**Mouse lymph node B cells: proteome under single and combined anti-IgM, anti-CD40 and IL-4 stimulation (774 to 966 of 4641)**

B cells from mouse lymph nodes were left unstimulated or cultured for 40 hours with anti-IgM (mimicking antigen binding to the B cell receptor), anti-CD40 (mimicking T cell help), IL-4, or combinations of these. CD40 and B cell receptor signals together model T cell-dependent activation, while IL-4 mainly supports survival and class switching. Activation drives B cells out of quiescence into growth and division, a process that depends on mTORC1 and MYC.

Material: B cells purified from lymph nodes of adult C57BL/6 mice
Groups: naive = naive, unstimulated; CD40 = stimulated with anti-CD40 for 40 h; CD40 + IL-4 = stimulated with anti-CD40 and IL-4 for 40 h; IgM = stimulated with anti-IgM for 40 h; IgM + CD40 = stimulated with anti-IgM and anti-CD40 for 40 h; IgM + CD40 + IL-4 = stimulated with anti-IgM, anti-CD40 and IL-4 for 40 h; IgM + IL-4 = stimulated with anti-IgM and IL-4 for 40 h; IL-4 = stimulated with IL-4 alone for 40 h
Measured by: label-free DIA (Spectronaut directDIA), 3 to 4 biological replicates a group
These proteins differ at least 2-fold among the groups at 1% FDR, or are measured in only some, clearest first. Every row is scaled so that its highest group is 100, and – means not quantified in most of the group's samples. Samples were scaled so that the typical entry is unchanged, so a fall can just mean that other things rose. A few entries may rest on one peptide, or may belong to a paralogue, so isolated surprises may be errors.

gene name	name	naive	CD40	CD40 + IL-4	IgM	IgM + CD40	IgM + CD40 + IL-4	IgM + IL-4	IL-4
Cox10	Protoheme IX farnesyltransferase, mitochondrial	8	–	87	37	38	86	100	34
Txndc9	Thioredoxin domain-containing protein 9	15	45	75	84	100	97	79	45
Akap8l	A-kinase anchor protein 8-like	100	55	47	33	20	31	42	64
Gmnn	Geminin	–	13	73	84	81	91	100	30
Snx20	Sorting nexin-20	100	63	51	19	21	16	14	64
Kif4	Chromosome-associated kinesin KIF4	–	13	72	84	91	100	94	15
Osbpl5	Oxysterol-binding protein-related protein 5	100	75	43	26	21	17	19	74
Cmas	N-acylneuraminate cytidylyltransferase	100	68	36	31	29	25	24	52
Bend5	BEN domain-containing protein 5	52	50	100	6	10	21	25	65
Lactb2	Endoribonuclease LACTB2	20	24	45	33	49	100	83	30
Kat6a	Histone acetyltransferase KAT6A	100	56	34	22	21	25	30	67
Lap3	Cytosol aminopeptidase	19	35	66	56	77	100	84	40
Iah1	Isoamyl acetate-hydrolyzing esterase 1 homolog	84	100	35	41	36	22	26	53
Coq8a	Atypical kinase COQ8A, mitochondrial	100	83	18	33	17	10	17	33
Bcl2l1	Bcl-2-like protein 1	–	29	34	74	100	97	76	14
Cep250	Centrosome-associated protein CEP250	100	39	13	16	16	14	13	26
Nfkb2	Nuclear factor NF-kappa-B p100 subunit	32	69	46	82	100	84	67	36
Polr1a	DNA-directed RNA polymerase I subunit RPA1	25	43	76	71	100	84	71	41
Hmgcr	3-hydroxy-3-methylglutaryl-coenzyme A reductase	–	16	62	70	90	100	70	29
Tlr9	Toll-like receptor 9	100	96	58	56	43	22	36	98
Uck2	Uridine-cytidine kinase 2	17	37	63	71	100	78	65	35
Them4	Acyl-coenzyme A thioesterase THEM4	100	97	8	17	63	9	8	33
Maoa	Amine oxidase [flavin-containing] A	–	15	19	52	100	80	67	10
Colgalt1	Procollagen galactosyltransferase 1	24	51	69	100	84	98	94	42
G3bp2	Ras GTPase-activating protein-binding protein 2	22	35	83	68	75	91	100	61
Casz1	Zinc finger protein castor homolog 1	–	–	100	–	7	56	77	66
Ctsh	Pro-cathepsin H	100	65	52	37	21	20	25	81
Cyth4	Cytohesin-4	22	50	37	100	75	51	46	43
Iars1	Isoleucine--tRNA ligase, cytoplasmic	27	54	71	93	100	98	79	51
Lmna	Prelamin-A/C	64	100	54	5	18	5	4	41
Ptgr3	Prostaglandin reductase-3	100	59	40	28	22	26	29	61
Msn	Moesin	100	87	39	44	33	27	31	72
Setd6	N-lysine methyltransferase SETD6	18	9	57	41	65	100	78	39
Lrch1	Leucine-rich repeat and calponin homology domain-containing protein 1	100	93	44	55	62	34	29	60
Tbc1d10c	Carabin	100	73	27	31	22	15	25	64
Ap1s2	AP-1 complex subunit sigma-2	100	35	20	30	20	9	8	41
Suox	Sulfite oxidase, mitochondrial	100	57	36	14	14	14	25	46
Helq	Helicase POLQ-like	5	20	98	65	52	88	100	44
Pdp2	[Pyruvate dehydrogenase [acetyl-transferring]]-phosphatase 2, mitochondrial	14	23	68	55	87	100	73	43
Jmjd6	Bifunctional arginine demethylase and lysyl-hydroxylase JMJD6	21	33	68	70	98	100	80	34
Rmi2	RecQ-mediated genome instability protein 2	–	2	100	3	6	19	89	92
Fadd	FAS-associated death domain protein	100	56	32	17	14	11	18	38
Mfge8	Lactadherin	100	7	12	2	3	6	11	17
Unc13d	Protein unc-13 homolog D	100	64	54	23	23	35	40	82
Mtbp	Mdm2-binding protein	–	7	73	63	92	91	100	19
Eif4g1	Eukaryotic translation initiation factor 4 gamma 1	29	58	74	89	100	98	89	57
Chaf1a	Chromatin assembly factor 1 subunit A	–	20	90	80	91	93	100	26
Fignl1	Fidgetin-like protein 1	–	14	69	82	91	100	90	16
Shmt1	Serine hydroxymethyltransferase, cytosolic	21	36	75	93	100	100	90	35
Lgmn	Legumain	55	46	62	23	20	20	30	100
Nsdhl	Sterol-4-alpha-carboxylate 3-dehydrogenase, decarboxylating	22	42	100	53	80	93	88	67
E2f4	Transcription factor E2F4	23	65	83	99	100	100	94	63
Sil1	Nucleotide exchange factor SIL1	7	18	63	54	67	100	74	37
Trafd1	TRAF-type zinc finger domain-containing protein 1	18	35	100	36	57	44	50	86
Optn	Optineurin	8	25	76	57	64	77	100	25
Gypc	Glycophorin-C	–	100	19	72	74	22	11	16
Zc3h12c	Probable ribonuclease ZC3H12C	8	31	29	22	32	100	79	39
Prr11	Proline-rich protein 11	–	–	64	29	46	76	100	5
Zhx1	Zinc fingers and homeoboxes protein 1	39	25	100	4	15	34	52	63
Cbx4	E3 SUMO-protein ligase CBX4	14	50	51	100	89	47	66	53
Casp3	Caspase-3	17	23	61	77	100	63	51	22
Obi1	ORC ubiquitin ligase 1	–	15	73	68	86	100	98	20
Hectd3	E3 ubiquitin-protein ligase HECTD3	100	38	35	28	24	24	27	44
Naa25	N-alpha-acetyltransferase 25, NatB auxiliary subunit	22	45	91	66	84	100	88	56
Ppp1r18	Phostensin	100	96	54	38	32	24	26	65
Caprin1	Caprin-1	22	49	80	83	100	92	80	50
Map4k2	Mitogen-activated protein kinase kinase kinase kinase 2	100	76	31	37	22	26	30	61
Prex1	Phosphatidylinositol 3,4,5-trisphosphate-dependent Rac exchanger 1 protein	35	29	77	13	12	16	23	100
Cdca8	Borealin	–	13	88	100	94	93	89	22
Dock11	Dedicator of cytokinesis protein 11	100	88	46	57	42	34	35	71
Cyth1	Cytohesin-1	85	74	58	42	43	23	22	100
Slc1a5	Neutral amino acid transporter B(0)	28	50	77	88	99	100	86	71
Mdn1	A2Midasin	19	46	76	88	97	100	89	53
Shfl	Shiftless antiviral inhibitor of ribosomal frameshifting protein homolog	34	20	71	9	9	22	80	100
Rpl15	Large ribosomal subunit protein eL15	22	36	94	78	79	91	100	73
Orc1	Origin recognition complex subunit 1	–	21	78	78	100	100	90	22
Pmm1	Phosphomannomutase 1	–	27	35	58	100	75	59	13
Top2b	DNA topoisomerase 2-beta	100	74	38	40	34	31	29	56
Slamf6	SLAM family member 6	33	83	83	31	31	24	37	100
Hmcn1	Hemicentin-1	52	77	–	12	7	19	21	100
Tbc1d8b	TBC1 domain family member 8B	100	73	35	30	30	15	21	57
Fkbpl	FK506-binding protein-like	3	32	31	75	100	46	23	7
Nifk	MKI67 FHA domain-interacting nucleolar phosphoprotein	26	62	81	85	100	87	74	52
Gpx1	Glutathione peroxidase 1	100	79	29	39	32	26	24	53
Ppp3ca	Protein phosphatase 3 catalytic subunit alpha	100	90	50	46	37	29	34	90
Arhgef1	Rho guanine nucleotide exchange factor 1	100	81	44	38	30	29	32	77
Mpeg1	Macrophage-expressed gene 1 protein	–	41	42	84	100	12	27	56
Oas3	2'-5'-oligoadenylate synthase 3	70	9	43	–	5	13	7	100
Inpp5d	Phosphatidylinositol 3,4,5-trisphosphate 5-phosphatase 1	81	73	65	39	28	39	46	100
Rbl1	Retinoblastoma-like protein 1	–	22	81	99	88	95	100	41
Inpp5f	Phosphatidylinositide phosphatase SAC2	90	100	26	53	33	24	32	51
Kmo	Kynurenine 3-monooxygenase	100	62	53	39	22	10	36	65
Hsd17b7	3-keto-steroid reductase/17-beta-hydroxysteroid dehydrogenase 7	21	41	59	60	87	100	76	39
Klf2	Krueppel-like factor 2	68	25	22	–	–	8	19	100
Gpat3	Glycerol-3-phosphate acyltransferase 3	100	17	21	7	8	9	13	41
Smim8	Small integral membrane protein 8	10	75	96	63	68	60	82	100
Psmb5	Proteasome subunit beta type-5	19	53	38	100	76	76	61	36
Prl7c1	Prolactin-7C1	–	–	11	100	96	14	5	13
Msto1	Protein misato homolog 1	22	32	74	92	100	90	90	57
Hmgb1	High mobility group protein B1	100	82	43	35	27	33	40	73
Atxn1	Ataxin-1	–	13	14	91	100	43	53	–
Xpc	DNA repair protein complementing XP-C cells homolog	100	61	43	25	17	24	32	64
Trappc14	Trafficking protein particle complex subunit 14	68	40	47	18	11	24	33	100
Atp1b3	Sodium/potassium-transporting ATPase subunit beta-3	25	57	64	100	93	75	71	56
Lbr	Delta(14)-sterol reductase LBR	100	75	39	37	31	27	27	58
Atp2a3	Sarcoplasmic/endoplasmic reticulum calcium ATPase 3	100	69	34	38	30	24	24	59
Tarbp2	RISC-loading complex subunit TARBP2	16	46	88	69	74	100	94	79
H1-5	Histone H1.5	93	100	26	39	29	26	22	44
Hmga1	High mobility group protein HMG-I/HMG-Y	99	100	31	32	30	26	23	74
Brwd1	Bromodomain and WD repeat-containing protein 1	100	19	12	10	14	3	4	10
Grk2	Beta-adrenergic receptor kinase 1	100	86	46	52	47	32	30	62
Kpna3	Importin subunit alpha-4	25	44	73	86	100	99	100	52
Tnfaip1	BTB/POZ domain-containing adapter for CUL3-mediated RhoA degradation protein 2	–	3	80	100	71	74	81	96
Melk	Maternal embryonic leucine zipper kinase	–	11	70	70	100	85	84	8
Hsp90ab1	Heat shock protein HSP 90-beta	29	61	67	94	100	94	79	52
Nmt2	Glycylpeptide N-tetradecanoyltransferase 2	18	48	58	81	86	100	81	44
Slc25a11	Mitochondrial 2-oxoglutarate/malate carrier protein	100	77	43	41	36	31	29	61
Cdk5rap1	Mitochondrial tRNA methylthiotransferase CDK5RAP1	4	27	100	41	69	88	93	17
Blk	Tyrosine-protein kinase Blk	100	95	25	38	30	20	21	49
Pip4k2b	Phosphatidylinositol 5-phosphate 4-kinase type-2 beta	100	74	36	51	43	30	26	56
Eef1g	Elongation factor 1-gamma	27	55	78	97	100	99	84	52
Tjp2	Tight junction protein 2	–	10	23	64	100	69	88	12
Rfx5	DNA-binding protein Rfx5	100	86	49	26	22	23	27	75
Lasp1	LIM and SH3 domain protein 1	100	86	36	39	24	40	49	78
St14	Suppressor of tumorigenicity 14 protein homolog	38	79	24	100	88	16	27	25
Lamc1	Laminin subunit gamma-1	18	12	32	9	16	89	100	23
Imp4	U3 small nucleolar ribonucleoprotein protein IMP4	28	52	100	75	92	100	92	62
Cnrip1	CB1 cannabinoid receptor-interacting protein 1	100	57	37	25	20	24	29	59
Pax2	Paired box protein Pax-2	91	100	84	39	39	26	38	91
Sh3kbp1	SH3 domain-containing kinase-binding protein 1	100	94	25	80	47	39	46	60
Spn	Leukosialin	35	72	21	100	63	30	40	38
Rab8b	Ras-related protein Rab-8B	20	44	70	52	46	90	100	68
Pabpc4	Q6Polyadenylate-binding protein	29	51	60	92	100	86	69	49
Fam98a	Protein FAM98A	23	39	77	73	87	100	93	55
Umps	Uridine 5'-monophosphate synthase	25	38	74	81	100	97	89	28
H2-Eb1	H-2 class II histocompatibility antigen, E-B beta chain	100	78	64	23	19	50	48	98
Cd47	Leukocyte surface antigen CD47	100	89	43	33	37	25	20	47
Znf639	Zinc finger protein 639	100	38	14	9	16	13	13	16
Cd83	CD83 antigen	–	31	100	54	45	85	87	67
Vasp	Vasodilator-stimulated phosphoprotein	100	100	31	68	51	35	27	56
N4bp1	NEDD4-binding protein 1	47	39	100	11	18	47	39	99
Kif23	Kinesin-like protein KIF23	–	14	100	81	88	85	92	28
Cnp	2',3'-cyclic-nucleotide 3'-phosphodiesterase	80	93	57	67	43	24	36	100
Rps2	Small ribosomal subunit protein uS5	26	58	81	100	100	94	89	62
Rrm2	Ribonucleoside-diphosphate reductase subunit M2	–	18	65	86	100	73	71	26
Nudt16	U8 snoRNA-decapping enzyme	100	57	28	28	24	28	25	46
Slc1a4	Neutral amino acid transporter A	–	–	41	73	100	95	47	5
Gusb	Beta-glucuronidase	19	35	53	100	84	72	74	41
Fry	Protein furry homolog	100	20	6	1	–	4	4	63
Cdc45	Cell division control protein 45 homolog	–	12	70	85	100	86	80	22
Mpp1	55 kDa erythrocyte membrane protein	78	100	53	60	44	23	27	57
Klhdc2	Kelch domain-containing protein 2	–	–	100	6	7	42	60	41
Pax5	Paired box protein Pax-5	99	100	61	38	36	23	28	82
Add1	Alpha-adducin	100	68	25	46	31	30	34	62
Chtf8	Chromosome transmission fidelity protein 8 homolog	–	10	51	100	97	80	72	11
Ccnd2	G1/S-specific cyclin-D2	–	23	41	74	100	51	42	7
Nop14	Nucleolar protein 14	28	48	84	69	87	100	82	49
Ddx20	Probable ATP-dependent RNA helicase DDX20	30	50	86	85	100	96	93	52
Nfyb	Nuclear transcription factor Y subunit beta	100	43	23	32	27	23	19	38
Eif4a1	Eukaryotic initiation factor 4A-I	23	47	59	92	100	92	70	38
Marcksl1	MARCKS-related protein	20	100	75	76	94	82	72	31
Nudc	Nuclear migration protein nudC	21	55	76	95	100	93	80	52
Sri	Sorcin	100	92	49	42	36	34	31	71
Dot1l	Q6Histone-lysine N-methyltransferase, H3 lysine-79 specific	–	7	77	36	60	94	100	33
Trim32	E3 ubiquitin-protein ligase TRIM32	13	29	86	50	68	93	100	66
Ppat	Amidophosphoribosyltransferase	21	39	53	86	100	88	84	32
Scly	Selenocysteine lyase	100	39	31	22	22	25	26	44
Bles03	UPF0696 protein C11orf68 homolog	100	78	41	33	23	25	34	78
Glyr1	Cytokine-like nuclear factor N-PAC	100	71	33	35	31	29	30	52
Sh2d3c	SH2 domain-containing protein 3C	99	82	50	30	24	46	63	100
Mcm10	Protein MCM10 homolog	–	13	68	64	100	70	80	10
Fau	Ubiquitin-like FUBI-ribosomal protein eS30 fusion protein	23	59	62	96	100	88	74	48
Ypel5	Protein yippee-like 5	28	30	48	45	20	38	41	100
Dhx33	ATP-dependent RNA helicase DHX33	19	36	79	64	100	89	69	43
Them6	Protein THEM6	100	97	51	58	71	29	25	61
Selenoo	Protein adenylyltransferase SelO, mitochondrial	100	95	53	33	22	37	46	93
Idh1	Isocitrate dehydrogenase [NADP] cytoplasmic	100	85	34	43	44	33	27	53
Anxa2	Annexin A2	95	30	35	8	43	100	55	17
Gphn	Gephyrin	24	59	85	95	100	96	94	61
Sqle	Squalene monooxygenase	–	22	63	60	90	100	77	37
Pcgf5	Polycomb group RING finger protein 5	9	11	39	28	100	62	40	16
Cbr1	Carbonyl reductase [NADPH] 1	100	60	32	35	28	27	29	48
Tbx21	T-box transcription factor TBX21	–	7	33	4	100	51	45	13
Tcf25	Ribosome quality control complex subunit TCF25	18	35	68	63	69	100	100	54
Rel	Proto-oncogene c-Rel	30	53	38	100	81	66	66	51
Man1a2	Mannosyl-oligosaccharide 1,2-alpha-mannosidase IB	18	43	71	64	59	100	98	71
Metap1	Methionine aminopeptidase 1	25	53	61	100	92	87	86	47
Slc31a1	High affinity copper uptake protein 1	19	69	63	100	81	86	89	60
Slc25a24	Mitochondrial adenyl nucleotide antiporter SLC25A24	83	66	100	8	12	25	20	65
Nr3c1	Glucocorticoid receptor	100	64	27	43	35	25	31	49
Cybb	NADPH oxidase 2	54	100	33	62	44	22	31	50
Ppan	Suppressor of SWI4 1 homolog	24	43	100	78	86	99	99	57
Dgcr8	Microprocessor complex subunit DGCR8	22	44	100	82	82	75	81	61